**NP-40-insoluble proteome of proliferating and replicatively senescent human IMR90 lung fibroblasts, with and without added ATP [1-193 of 1354]**

Human fetal lung fibroblasts (IMR90) were serially passaged until they stopped dividing. Early-passage cells (fewer than 32 population doublings) were compared with late-passage senescent cells (more than 60 doublings). Cells were lysed by freeze-thawing in a magnesium-containing buffer, and the material that stayed insoluble in 0.8% NP-40 after ultracentrifugation at 100,000 × g was collected. A parallel set of preparations was supplemented with ATP, which at millimolar levels can act as a hydrotrope and keep some proteins in solution.

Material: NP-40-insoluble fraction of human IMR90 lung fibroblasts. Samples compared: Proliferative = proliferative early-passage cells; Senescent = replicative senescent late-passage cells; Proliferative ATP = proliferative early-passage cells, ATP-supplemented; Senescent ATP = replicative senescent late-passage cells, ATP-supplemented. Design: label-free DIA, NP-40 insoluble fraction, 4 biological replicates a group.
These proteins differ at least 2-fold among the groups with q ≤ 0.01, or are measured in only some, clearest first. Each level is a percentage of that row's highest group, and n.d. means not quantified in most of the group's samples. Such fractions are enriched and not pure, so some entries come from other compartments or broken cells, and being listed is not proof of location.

RPSA – Small ribosomal subunit protein uS2 [P08865]	Proliferative = 100, Senescent = 95, Proliferative ATP = 4, Senescent ATP = 6
RPS28 – Small ribosomal subunit protein eS28 [P62857]	Proliferative = 80, Senescent = 100, Proliferative ATP = 4, Senescent ATP = 3
RPS21 – Small ribosomal subunit protein eS21 [P63220]	Proliferative = 81, Senescent = 100, Proliferative ATP = 3, Senescent ATP = 4
KRT7 – Keratin, type II cytoskeletal 7 [P08729]	Proliferative = 100, Senescent = 8, Proliferative ATP = 80, Senescent ATP = 6
KRT8 – Keratin, type II cytoskeletal 8 [P05787]	Proliferative = 100, Senescent = 13, Proliferative ATP = 86, Senescent ATP = 10
KRT19 – Keratin, type I cytoskeletal 19 [P08727]	Proliferative = 100, Senescent = 7, Proliferative ATP = 75, Senescent ATP = 7
NCL – Nucleolin [P19338]	Proliferative = 100, Senescent = 79, Proliferative ATP = 17, Senescent ATP = 13
KRT18 – Keratin, type I cytoskeletal 18 [P05783]	Proliferative = 100, Senescent = 19, Proliferative ATP = 84, Senescent ATP = 14
GSTM2 – Glutathione S-transferase Mu 2 [P28161]	Proliferative = 14, Senescent = 18, Proliferative ATP = 72, Senescent ATP = 100
SFRP1 – Secreted frizzled-related protein 1 [Q8N474]	Proliferative = 15, Senescent = 100, Proliferative ATP = 11, Senescent ATP = 82
DES – Desmin [P17661]	Proliferative = 100, Senescent = 16, Proliferative ATP = 82, Senescent ATP = 13
A0A590UK80 – Lethal(3)malignant brain tumor-like protein 1	Proliferative = 100, Senescent = 77, Proliferative ATP = 18, Senescent ATP = 13
PTGS1 – Prostaglandin G/H synthase 1 [P23219]	Proliferative = 14, Senescent = 100, Proliferative ATP = 13, Senescent ATP = 96
PPM1G – Protein phosphatase 1G [O15355]	Proliferative = 16, Senescent = 13, Proliferative ATP = 100, Senescent ATP = 80
NTMT1 – N-terminal Xaa-Pro-Lys N-methyltransferase 1 [Q9BV86]	Proliferative = 14, Senescent = 16, Proliferative ATP = 100, Senescent ATP = 83
UHRF1 – E3 ubiquitin-protein ligase UHRF1 [Q96T88]	Proliferative = 67, Senescent = 19, Proliferative ATP = 100, Senescent ATP = 28
PPA2 – Inorganic pyrophosphatase 2, mitochondrial [Q9H2U2]	Proliferative = 11, Senescent = 31, Proliferative ATP = 47, Senescent ATP = 100
ROCK1 – Rho-associated protein kinase 1 [Q13464]	Proliferative = 21, Senescent = 28, Proliferative ATP = 78, Senescent ATP = 100
CPT2 – Carnitine O-palmitoyltransferase 2, mitochondrial [P23786]	Proliferative = 15, Senescent = 32, Proliferative ATP = 66, Senescent ATP = 100
DSG2 – Desmoglein-2 [Q14126]	Proliferative = 100, Senescent = n.d., Proliferative ATP = 94, Senescent ATP = 14
IGFBP5 – Insulin-like growth factor-binding protein 5 [P24593]	Proliferative = 36, Senescent = 100, Proliferative ATP = 20, Senescent ATP = 74
RAN – GTP-binding nuclear protein Ran [P62826]	Proliferative = 24, Senescent = 30, Proliferative ATP = 100, Senescent ATP = 93
CEP128 – Centrosomal protein of 128 kDa [Q6ZU80]	Proliferative = 99, Senescent = 6, Proliferative ATP = 100, Senescent ATP = 35
SRSF7 – Serine/arginine-rich splicing factor 7 [Q16629]	Proliferative = 100, Senescent = 66, Proliferative ATP = 20, Senescent ATP = 16
CIT – Citron Rho-interacting kinase [O14578]	Proliferative = 100, Senescent = 27, Proliferative ATP = 96, Senescent ATP = 25
EMG1 – Ribosomal RNA small subunit methyltransferase NEP1 [Q92979]	Proliferative = 100, Senescent = 81, Proliferative ATP = 29, Senescent ATP = 23
EIF4B – Eukaryotic translation initiation factor 4B [P23588]	Proliferative = 79, Senescent = 100, Proliferative ATP = 13, Senescent ATP = 17
PDAP1 – 28 kDa heat- and acid-stable phosphoprotein [Q13442]	Proliferative = 75, Senescent = 100, Proliferative ATP = n.d., Senescent ATP = 7
EDF1 – Endothelial differentiation-related factor 1 [O60869]	Proliferative = 84, Senescent = 100, Proliferative ATP = 18, Senescent ATP = 18
ITPR3 – Inositol 1,4,5-trisphosphate-gated calcium channel ITPR3 [Q14573]	Proliferative = 29, Senescent = 100, Proliferative ATP = 28, Senescent ATP = 97
GLG1 – Golgi apparatus protein 1 [Q92896]	Proliferative = 93, Senescent = 100, Proliferative ATP = 24, Senescent ATP = 28
HELLS – Lymphoid-specific helicase [Q9NRZ9]	Proliferative = 99, Senescent = 26, Proliferative ATP = 100, Senescent ATP = 25
RACK1 – Small ribosomal subunit protein RACK1 [P63244]	Proliferative = 100, Senescent = 93, Proliferative ATP = 25, Senescent ATP = 27
CCNB1 – G2/mitotic-specific cyclin-B1 [P14635]	Proliferative = 35, Senescent = 16, Proliferative ATP = 100, Senescent ATP = 43
NACA – Nascent polypeptide-associated complex subunit alpha, muscle-specific form [E9PAV3]	Proliferative = 97, Senescent = 100, Proliferative ATP = 20, Senescent ATP = 22
SULF1 – Extracellular sulfatase Sulf-1 [Q8IWU6]	Proliferative = 82, Senescent = 8, Proliferative ATP = 100, Senescent ATP = 22
TIGAR – Fructose-2,6-bisphosphatase TIGAR [Q9NQ88]	Proliferative = 21, Senescent = 37, Proliferative ATP = 52, Senescent ATP = 100
RPLP2 – Large ribosomal subunit protein P2 [P05387]	Proliferative = 55, Senescent = 100, Proliferative ATP = 24, Senescent ATP = 13
SRSF4 – Serine/arginine-rich splicing factor 4 [Q08170]	Proliferative = 100, Senescent = 93, Proliferative ATP = 20, Senescent ATP = 21
COL5A1 – Collagen alpha-1(V) chain [P20908]	Proliferative = 90, Senescent = 100, Proliferative ATP = 27, Senescent ATP = 35
FANCD2 – Fanconi anemia group D2 protein [Q9BXW9]	Proliferative = 100, Senescent = 26, Proliferative ATP = 94, Senescent ATP = 27
HDHD5 – Haloacid dehalogenase-like hydrolase domain-containing 5 [Q9BXW7]	Proliferative = 30, Senescent = 40, Proliferative ATP = 93, Senescent ATP = 100
APEX1 – DNA repair nuclease/redox regulator APEX1 [P27695]	Proliferative = 23, Senescent = 24, Proliferative ATP = 100, Senescent ATP = 94
FANCI – Fanconi anemia group I protein [Q9NVI1]	Proliferative = 100, Senescent = 33, Proliferative ATP = 91, Senescent ATP = 30
SRSF2 – Serine/arginine-rich splicing factor 2 [Q01130]	Proliferative = 100, Senescent = 74, Proliferative ATP = 21, Senescent ATP = 20
NCAPG2 – Condensin-2 complex subunit G2 [Q86XI2]	Proliferative = 100, Senescent = 32, Proliferative ATP = 95, Senescent ATP = 30
PURA – Transcriptional activator protein Pur-alpha [Q00577]	Proliferative = 54, Senescent = 100, Proliferative ATP = 24, Senescent ATP = 40
KIF4A – Chromosome-associated kinesin KIF4A [O95239]	Proliferative = 93, Senescent = 27, Proliferative ATP = 100, Senescent ATP = 31
PSIP1 – PC4 and SFRS1-interacting protein [O75475]	Proliferative = 49, Senescent = 24, Proliferative ATP = 100, Senescent ATP = 52
GPX1 – Glutathione peroxidase 1 [P07203]	Proliferative = 23, Senescent = 48, Proliferative ATP = 53, Senescent ATP = 100
CHLSN – Protein cholesin [Q9BRJ6]	Proliferative = 100, Senescent = 72, Proliferative ATP = 15, Senescent ATP = 13
ENOPH1 – Enolase-phosphatase E1 [Q9UHY7]	Proliferative = 27, Senescent = 27, Proliferative ATP = 88, Senescent ATP = 100
CARS1 – Cysteine--tRNA ligase, cytoplasmic [P49589]	Proliferative = 25, Senescent = 33, Proliferative ATP = 75, Senescent ATP = 100
TSR1 – Pre-rRNA-processing protein TSR1 homolog [Q2NL82]	Proliferative = 100, Senescent = 67, Proliferative ATP = 26, Senescent ATP = 22
RPLP0 – Large ribosomal subunit protein uL10 [F8VZS0]	Proliferative = 100, Senescent = 85, Proliferative ATP = 25, Senescent ATP = 25
MME – Neprilysin [P08473]	Proliferative = 31, Senescent = 100, Proliferative ATP = 19, Senescent ATP = 62
KIF2C – Kinesin-like protein KIF2C [Q99661]	Proliferative = 75, Senescent = 24, Proliferative ATP = 100, Senescent ATP = 35
ATAD2 – ATPase family AAA domain-containing protein 2 [Q6PL18]	Proliferative = 100, Senescent = 27, Proliferative ATP = 98, Senescent ATP = 25
DNMT1 – DNA (cytosine-5)-methyltransferase 1 [P26358]	Proliferative = 81, Senescent = 31, Proliferative ATP = 100, Senescent ATP = 43
AKR1B1 – Aldo-keto reductase family 1 member B1 [P15121]	Proliferative = 19, Senescent = 29, Proliferative ATP = 60, Senescent ATP = 100
COL5A2 – Collagen alpha-2(V) chain [P05997]	Proliferative = 79, Senescent = 100, Proliferative ATP = 26, Senescent ATP = 36
SEMA3C – Semaphorin-3C [Q99985]	Proliferative = 42, Senescent = 100, Proliferative ATP = 25, Senescent ATP = 59
IRF6 – Interferon regulatory factor 6 [O14896]	Proliferative = 89, Senescent = 19, Proliferative ATP = 100, Senescent ATP = 18
MTDH – Protein LYRIC [Q86UE4]	Proliferative = 66, Senescent = 100, Proliferative ATP = 23, Senescent ATP = 34
LACTB – Serine beta-lactamase-like protein LACTB, mitochondrial [P83111]	Proliferative = 54, Senescent = 100, Proliferative ATP = 17, Senescent ATP = 31
SAP30BP – SAP30-binding protein [Q9UHR5]	Proliferative = 100, Senescent = 67, Proliferative ATP = 28, Senescent ATP = 21
CENPI – Centromere protein I [Q92674]	Proliferative = 100, Senescent = 29, Proliferative ATP = 90, Senescent ATP = 24
DLST – Dihydrolipoyllysine-residue succinyltransferase component of 2-oxoglutarate dehydrogenase complex, mitochondrial [P36957]	Proliferative = 47, Senescent = 100, Proliferative ATP = 24, Senescent ATP = 65
WDR76 – WD repeat-containing protein 76 [Q9H967]	Proliferative = 100, Senescent = 33, Proliferative ATP = 83, Senescent ATP = 27
TXNIP – Thioredoxin-interacting protein [Q9H3M7]	Proliferative = 21, Senescent = 100, Proliferative ATP = n.d., Senescent ATP = 98
NCAPH2 – Condensin-2 complex subunit H2 [Q6IBW4]	Proliferative = 100, Senescent = 35, Proliferative ATP = 83, Senescent ATP = 27
XYLT1 – Xylosyltransferase 1 [Q86Y38]	Proliferative = 100, Senescent = 73, Proliferative ATP = 36, Senescent ATP = 24
NCAPD3 – Condensin-2 complex subunit D3 [P42695]	Proliferative = 100, Senescent = 30, Proliferative ATP = 89, Senescent ATP = 28
POLA1 – DNA polymerase alpha catalytic subunit [P09884]	Proliferative = 94, Senescent = 28, Proliferative ATP = 100, Senescent ATP = 33
HSPA9 – Stress-70 protein, mitochondrial [P38646]	Proliferative = 61, Senescent = 100, Proliferative ATP = 22, Senescent ATP = 49
CRAT – Carnitine O-acetyltransferase [P43155]	Proliferative = 28, Senescent = 47, Proliferative ATP = 55, Senescent ATP = 100
AHCY – Adenosylhomocysteinase [P23526]	Proliferative = 27, Senescent = 34, Proliferative ATP = 91, Senescent ATP = 100
MAPK3 – Mitogen-activated protein kinase 3 [P27361]	Proliferative = 31, Senescent = 59, Proliferative ATP = 53, Senescent ATP = 100
PFN2 – Profilin-2 [P35080]	Proliferative = 27, Senescent = 37, Proliferative ATP = 82, Senescent ATP = 100
IWS1 – Protein IWS1 homolog [Q96ST2]	Proliferative = 100, Senescent = 58, Proliferative ATP = 25, Senescent ATP = 22
GPNMB – Transmembrane glycoprotein NMB [Q14956]	Proliferative = 18, Senescent = 100, Proliferative ATP = 13, Senescent ATP = 87
RACGAP1 – Rac GTPase-activating protein 1 [Q9H0H5]	Proliferative = 100, Senescent = 36, Proliferative ATP = 99, Senescent ATP = 35
CCDC124 – Coiled-coil domain-containing protein 124 [Q96CT7]	Proliferative = 62, Senescent = 100, Proliferative ATP = 19, Senescent ATP = 30
SAR1B – Small COPII coat GTPase SAR1B [Q9Y6B6]	Proliferative = 29, Senescent = 53, Proliferative ATP = 72, Senescent ATP = 100
XPNPEP1 – Xaa-Pro aminopeptidase 1 [Q9NQW7]	Proliferative = 29, Senescent = 34, Proliferative ATP = 72, Senescent ATP = 100
ANP32B – Acidic leucine-rich nuclear phosphoprotein 32 family member B [Q92688]	Proliferative = 100, Senescent = 69, Proliferative ATP = 35, Senescent ATP = 26
AURKB – Aurora kinase B [Q96GD4]	Proliferative = 100, Senescent = 37, Proliferative ATP = 75, Senescent ATP = 30
BTF3 – Transcription factor BTF3 [P20290]	Proliferative = 85, Senescent = 100, Proliferative ATP = 24, Senescent ATP = 25
TNFAIP2 – Tumor necrosis factor alpha-induced protein 2 [Q03169]	Proliferative = 28, Senescent = 87, Proliferative ATP = 29, Senescent ATP = 100
DCUN1D5 – DCN1-like protein 5 [Q9BTE7]	Proliferative = 48, Senescent = 25, Proliferative ATP = 100, Senescent ATP = 67
ZFHX4 – Zinc finger homeobox protein 4 [Q86UP3]	Proliferative = 95, Senescent = 26, Proliferative ATP = 100, Senescent ATP = 31
MAT2B – Methionine adenosyltransferase 2 subunit beta [Q9NZL9]	Proliferative = 36, Senescent = 27, Proliferative ATP = 100, Senescent ATP = 81
PNPLA4 – Patatin-like phospholipase domain-containing protein 4 [P41247]	Proliferative = 100, Senescent = 25, Proliferative ATP = 98, Senescent ATP = 27
FRY – Protein furry homolog [Q5TBA9]	Proliferative = 31, Senescent = 100, Proliferative ATP = 23, Senescent ATP = 84
GBE1 – 1,4-alpha-glucan-branching enzyme [Q04446]	Proliferative = 28, Senescent = 41, Proliferative ATP = 61, Senescent ATP = 100
EZH2 – Histone-lysine N-methyltransferase EZH2 [Q15910]	Proliferative = 82, Senescent = 25, Proliferative ATP = 100, Senescent ATP = 30
CPOX – Oxygen-dependent coproporphyrinogen-III oxidase, mitochondrial [P36551]	Proliferative = 38, Senescent = 100, Proliferative ATP = 30, Senescent ATP = 73
ADGRG6 – Adhesion G-protein coupled receptor G6 [Q86SQ4]	Proliferative = 100, Senescent = 25, Proliferative ATP = 97, Senescent ATP = 16
PDK1 – [Pyruvate dehydrogenase (acetyl-transferring)] kinase isozyme 1, mitochondrial [Q15118]	Proliferative = 37, Senescent = 100, Proliferative ATP = 32, Senescent ATP = 89
SEC24A – Protein transport protein Sec24A [O95486]	Proliferative = 33, Senescent = 35, Proliferative ATP = 94, Senescent ATP = 100
SPR – Sepiapterin reductase [P35270]	Proliferative = 25, Senescent = 47, Proliferative ATP = 54, Senescent ATP = 100
KIF23 – Kinesin-like protein [A0A7I2V5Y5]	Proliferative = 100, Senescent = 40, Proliferative ATP = 97, Senescent ATP = 34
TRAPPC1 – Trafficking protein particle complex subunit 1 [Q9Y5R8]	Proliferative = 28, Senescent = 39, Proliferative ATP = 84, Senescent ATP = 100
PRIM1 – DNA primase small subunit [P49642]	Proliferative = 88, Senescent = 32, Proliferative ATP = 100, Senescent ATP = 31
ATAD5 – ATPase family AAA domain-containing protein 5 [Q96QE3]	Proliferative = 100, Senescent = 35, Proliferative ATP = 86, Senescent ATP = 28
LAMA4 – Laminin subunit alpha-4 [Q16363]	Proliferative = 24, Senescent = 100, Proliferative ATP = 18, Senescent ATP = 66
SERPINE2 – Glia-derived nexin [P07093]	Proliferative = 38, Senescent = 100, Proliferative ATP = 33, Senescent ATP = 91
VDAC1 – Non-selective voltage-gated ion channel VDAC1 [P21796]	Proliferative = 62, Senescent = 100, Proliferative ATP = 17, Senescent ATP = 45
KIF11 – Kinesin-like protein KIF11 [P52732]	Proliferative = 85, Senescent = 30, Proliferative ATP = 100, Senescent ATP = 35
KIFC1 – Kinesin-like protein KIFC1 [Q9BW19]	Proliferative = 91, Senescent = 26, Proliferative ATP = 100, Senescent ATP = 31
MCM2 – DNA replication licensing factor MCM2 [P49736]	Proliferative = 69, Senescent = 30, Proliferative ATP = 100, Senescent ATP = 39
HS2ST1 – Heparan sulfate 2-O-sulfotransferase 1 [Q7LGA3]	Proliferative = 72, Senescent = 100, Proliferative ATP = 28, Senescent ATP = 37
CARD16 – Caspase recruitment domain-containing protein 16 [Q5EG05]	Proliferative = 24, Senescent = 100, Proliferative ATP = 36, Senescent ATP = 94
ARL6 – ADP-ribosylation factor-like protein 6 [Q9H0F7]	Proliferative = 29, Senescent = 34, Proliferative ATP = 100, Senescent ATP = 100
CMBL – Carboxymethylenebutenolidase homolog [Q96DG6]	Proliferative = 29, Senescent = 58, Proliferative ATP = 46, Senescent ATP = 100
COL18A1 – Collagen alpha-1(XVIII) chain [P39060]	Proliferative = 46, Senescent = 100, Proliferative ATP = 28, Senescent ATP = 66
ECI2 – Enoyl-CoA delta isomerase 2 [O75521]	Proliferative = 32, Senescent = 44, Proliferative ATP = 61, Senescent ATP = 100
MCM4 – DNA replication licensing factor MCM4 [P33991]	Proliferative = 69, Senescent = 29, Proliferative ATP = 100, Senescent ATP = 38
SLFN11 – Schlafen family member 11 [Q7Z7L1]	Proliferative = 98, Senescent = 39, Proliferative ATP = 100, Senescent ATP = 34
FAHD1 – Oxaloacetate tautomerase FAHD1, mitochondrial [Q6P587]	Proliferative = 31, Senescent = 49, Proliferative ATP = 69, Senescent ATP = 100
H6PD – GDH/6PGL endoplasmic bifunctional protein [O95479]	Proliferative = 39, Senescent = 100, Proliferative ATP = 27, Senescent ATP = 84
DPP4 – Dipeptidyl peptidase 4 [P27487]	Proliferative = 49, Senescent = 100, Proliferative ATP = 22, Senescent ATP = 54
SRSF5 – Serine/arginine-rich splicing factor 5 [Q13243]	Proliferative = 100, Senescent = 91, Proliferative ATP = 28, Senescent ATP = 26
BYSL – Bystin [Q13895]	Proliferative = 100, Senescent = 81, Proliferative ATP = 41, Senescent ATP = 36
NADSYN1 – Glutamine-dependent NAD(+) synthetase [Q6IA69]	Proliferative = 28, Senescent = 33, Proliferative ATP = 62, Senescent ATP = 100
CKAP2 – Cytoskeleton-associated protein 2 [Q8WWK9]	Proliferative = 100, Senescent = 29, Proliferative ATP = 90, Senescent ATP = 28
NSD2 – Histone-lysine N-methyltransferase NSD2 [O96028]	Proliferative = 99, Senescent = 38, Proliferative ATP = 100, Senescent ATP = 34
SEC61A1 – Protein transport protein Sec61 subunit alpha isoform 1 [P61619]	Proliferative = 93, Senescent = 100, Proliferative ATP = 32, Senescent ATP = 42
SMC4 – Structural maintenance of chromosomes protein 4 [Q9NTJ3]	Proliferative = 85, Senescent = 35, Proliferative ATP = 100, Senescent ATP = 46
CRABP2 – Cellular retinoic acid-binding protein 2 [P29373]	Proliferative = 31, Senescent = 56, Proliferative ATP = 51, Senescent ATP = 100
LAP3 – Cytosol aminopeptidase [P28838]	Proliferative = 37, Senescent = 57, Proliferative ATP = 62, Senescent ATP = 100
SNRPA1 – U2 small nuclear ribonucleoprotein A' [P09661]	Proliferative = 100, Senescent = 96, Proliferative ATP = 25, Senescent ATP = 29
PRIM2 – DNA primase large subunit [P49643]	Proliferative = 97, Senescent = 38, Proliferative ATP = 100, Senescent ATP = 40
GSTM3 – Glutathione S-transferase Mu 3 [P21266]	Proliferative = 29, Senescent = 40, Proliferative ATP = 66, Senescent ATP = 100
TPM1 – Tropomyosin 1 [H7BYY1]	Proliferative = 100, Senescent = 43, Proliferative ATP = 15, Senescent ATP = 18
COL11A1 – Collagen alpha-1(XI) chain [P12107]	Proliferative = 28, Senescent = 100, Proliferative ATP = n.d., Senescent ATP = 42
KIF20A – Kinesin-like protein KIF20A [O95235]	Proliferative = 100, Senescent = 37, Proliferative ATP = 92, Senescent ATP = 34
TRPV4 – Transient receptor potential cation channel subfamily V member 4 [Q9HBA0]	Proliferative = 34, Senescent = 100, Proliferative ATP = 26, Senescent ATP = 95
MCM6 – DNA replication licensing factor MCM6 [Q14566]	Proliferative = 73, Senescent = 32, Proliferative ATP = 100, Senescent ATP = 40
VDAC2 – Non-selective voltage-gated ion channel VDAC2 [P45880]	Proliferative = 61, Senescent = 100, Proliferative ATP = 18, Senescent ATP = 48
SRSF1 – Serine/arginine-rich splicing factor 1 [Q07955]	Proliferative = 100, Senescent = 79, Proliferative ATP = 34, Senescent ATP = 27
FIRRM – FIGNL1-interacting regulator of recombination and mitosis [Q9NSG2]	Proliferative = 100, Senescent = 25, Proliferative ATP = 94, Senescent ATP = 24
SLC6A6 – Transporter [A0A087WY96]	Proliferative = 100, Senescent = 43, Proliferative ATP = 80, Senescent ATP = 30
MT-ND5 – NADH-ubiquinone oxidoreductase chain 5 [P03915]	Proliferative = 62, Senescent = 100, Proliferative ATP = 22, Senescent ATP = 48
MCM5 – DNA replication licensing factor MCM5 [P33992]	Proliferative = 100, Senescent = 38, Proliferative ATP = 94, Senescent ATP = 36
MPI – Mannose-6-phosphate isomerase [P34949]	Proliferative = 28, Senescent = 40, Proliferative ATP = 67, Senescent ATP = 100
GCLC – Glutamate--cysteine ligase catalytic subunit [P48506]	Proliferative = 30, Senescent = 47, Proliferative ATP = 65, Senescent ATP = 100
PDP1 – [Pyruvate dehydrogenase [acetyl-transferring]]-phosphatase 1, mitochondrial [Q9P0J1]	Proliferative = 28, Senescent = 46, Proliferative ATP = 52, Senescent ATP = 100
CD320 – CD320 antigen [Q9NPF0]	Proliferative = 79, Senescent = 34, Proliferative ATP = 100, Senescent ATP = 27
SSR4 – Translocon-associated protein subunit delta [P51571]	Proliferative = 78, Senescent = 100, Proliferative ATP = 24, Senescent ATP = 39
MCM7 – DNA replication licensing factor MCM7 [P33993]	Proliferative = 95, Senescent = 38, Proliferative ATP = 100, Senescent ATP = 37
HM13 – Signal peptide peptidase [Q8TCT9]	Proliferative = 72, Senescent = 100, Proliferative ATP = 24, Senescent ATP = 51
SSR1 – Translocon-associated protein subunit alpha [P43307]	Proliferative = 91, Senescent = 100, Proliferative ATP = 27, Senescent ATP = 44
BRD4 – Bromodomain-containing protein 4 [O60885]	Proliferative = 45, Senescent = 24, Proliferative ATP = 100, Senescent ATP = 64
RCC2 – Protein RCC2 [Q9P258]	Proliferative = 38, Senescent = 26, Proliferative ATP = 100, Senescent ATP = 59
TONSL – Tonsoku-like protein [Q96HA7]	Proliferative = 100, Senescent = 41, Proliferative ATP = 92, Senescent ATP = 36
TST – Thiosulfate sulfurtransferase [Q16762]	Proliferative = 26, Senescent = 39, Proliferative ATP = 54, Senescent ATP = 100
HCFC1 – Host cell factor 1 [P51610]	Proliferative = 44, Senescent = 30, Proliferative ATP = 100, Senescent ATP = 73
CPNE7 – Copine-7 [Q9UBL6]	Proliferative = 38, Senescent = 100, Proliferative ATP = 38, Senescent ATP = 97
SUPT6H – Transcription elongation factor SPT6 [Q7KZ85]	Proliferative = 100, Senescent = 64, Proliferative ATP = 35, Senescent ATP = 27
WDHD1 – WD repeat and HMG-box DNA-binding protein 1 [O75717]	Proliferative = 98, Senescent = 40, Proliferative ATP = 100, Senescent ATP = 35
ITGB3 – Integrin beta-3 [P05106]	Proliferative = 40, Senescent = 100, Proliferative ATP = 20, Senescent ATP = 24
FANCA – Fanconi anemia group A protein [O15360]	Proliferative = 100, Senescent = 27, Proliferative ATP = 88, Senescent ATP = 19
CRYAB – Alpha-crystallin B chain [P02511]	Proliferative = 70, Senescent = 31, Proliferative ATP = 100, Senescent ATP = 32
MT-CO2 – Cytochrome c oxidase subunit 2 [P00403]	Proliferative = 53, Senescent = 100, Proliferative ATP = 19, Senescent ATP = 46
WASHC5 – WASH complex subunit 5 [Q12768]	Proliferative = 36, Senescent = 46, Proliferative ATP = 80, Senescent ATP = 100
ERGIC1 – Endoplasmic reticulum-Golgi intermediate compartment protein 1 [Q969X5]	Proliferative = 63, Senescent = 100, Proliferative ATP = 37, Senescent ATP = 60
RIOX2 – Ribosomal oxygenase 2 [Q8IUF8]	Proliferative = 42, Senescent = 30, Proliferative ATP = 100, Senescent ATP = 65
LMOD1 – Leiomodin-1 [P29536]	Proliferative = 29, Senescent = 50, Proliferative ATP = 50, Senescent ATP = 100
MTSS2 – Protein MTSS 2 [Q765P7]	Proliferative = 27, Senescent = 39, Proliferative ATP = 93, Senescent ATP = 100
ERAP2 – Endoplasmic reticulum aminopeptidase 2 [Q6P179]	Proliferative = 30, Senescent = 95, Proliferative ATP = 40, Senescent ATP = 100
PLOD2 – Procollagen-lysine,2-oxoglutarate 5-dioxygenase 2 [O00469]	Proliferative = 46, Senescent = 100, Proliferative ATP = 36, Senescent ATP = 79
EDIL3 – EGF-like repeat and discoidin I-like domain-containing protein 3 [O43854]	Proliferative = 56, Senescent = 100, Proliferative ATP = 35, Senescent ATP = 64
CHAF1B – Chromatin assembly factor 1 subunit B [Q13112]	Proliferative = 78, Senescent = 32, Proliferative ATP = 100, Senescent ATP = 40
RBM10 – RNA-binding protein 10 [P98175]	Proliferative = 100, Senescent = 65, Proliferative ATP = 53, Senescent ATP = 35
WASL – Actin nucleation-promoting factor WASL [O00401]	Proliferative = 35, Senescent = 40, Proliferative ATP = 91, Senescent ATP = 100
MGST1 – Microsomal glutathione S-transferase 1 [P10620]	Proliferative = 53, Senescent = 100, Proliferative ATP = 23, Senescent ATP = 53
CHAF1A – Chromatin assembly factor 1 subunit A [Q13111]	Proliferative = 78, Senescent = 28, Proliferative ATP = 100, Senescent ATP = 36
TMED2 – Transmembrane emp24 domain-containing protein 2 [Q15363]	Proliferative = 76, Senescent = 100, Proliferative ATP = 23, Senescent ATP = 37
TMED10 – Transmembrane emp24 domain-containing protein 10 [P49755]	Proliferative = 78, Senescent = 100, Proliferative ATP = 23, Senescent ATP = 40
MCMBP – Mini-chromosome maintenance complex-binding protein [Q9BTE3]	Proliferative = 55, Senescent = 34, Proliferative ATP = 100, Senescent ATP = 65
TKT – Transketolase [P29401]	Proliferative = 37, Senescent = 81, Proliferative ATP = 44, Senescent ATP = 100
SNRPB2 – U2 small nuclear ribonucleoprotein B'' [P08579]	Proliferative = 100, Senescent = 91, Proliferative ATP = 26, Senescent ATP = 29
PMPCA – Mitochondrial-processing peptidase subunit alpha [Q10713]	Proliferative = 33, Senescent = 51, Proliferative ATP = 91, Senescent ATP = 100
DLGAP5 – Disks large-associated protein 5 [Q15398]	Proliferative = 84, Senescent = 38, Proliferative ATP = 100, Senescent ATP = 43
HAGH – Hydroxyacylglutathione hydrolase, mitochondrial [Q16775]	Proliferative = 30, Senescent = 51, Proliferative ATP = 56, Senescent ATP = 100
TMT1A – Thiol S-methyltransferase TMT1A [Q9H8H3]	Proliferative = 36, Senescent = 71, Proliferative ATP = 46, Senescent ATP = 100
P4HA1 – Prolyl 4-hydroxylase subunit alpha-1 [P13674]	Proliferative = 59, Senescent = 100, Proliferative ATP = 36, Senescent ATP = 63
SSR3 – Translocon-associated protein subunit gamma [Q9UNL2]	Proliferative = 93, Senescent = 100, Proliferative ATP = 30, Senescent ATP = 43
CDCA8 – Borealin [Q53HL2]	Proliferative = 100, Senescent = 33, Proliferative ATP = 89, Senescent ATP = 30
NCAPG – Condensin complex subunit 3 [Q9BPX3]	Proliferative = 85, Senescent = 39, Proliferative ATP = 100, Senescent ATP = 41
PRR11 – Proline-rich protein 11 [Q96HE9]	Proliferative = 100, Senescent = 50, Proliferative ATP = 86, Senescent ATP = 27
PHETA2 – Sesquipedalian-2 [Q6ICB4]	Proliferative = 100, Senescent = 55, Proliferative ATP = 68, Senescent ATP = 35

Several ribosomal proteins (RPSA, RPS21, RPS28) and nucleolin are abundant in the pellet without ATP but nearly lost from it when ATP is present. Senescence-associated secreted and stress proteins (SFRP1, IGFBP5, PTGS1) peak in senescent cells, while proliferation proteins (UHRF1, CEP128, citron kinase) peak in proliferating cells. Epithelial keratins 7, 8, 18 and 19, desmoglein-2 and desmin sit mainly in the proliferative samples, which may reflect a minor non-fibroblast subpopulation in early-passage cultures rather than a change within fibroblasts. All samples come from the single IMR90 cell line (one donor), and the four replicates per group are parallel cultures split from frozen stock, not independent individuals.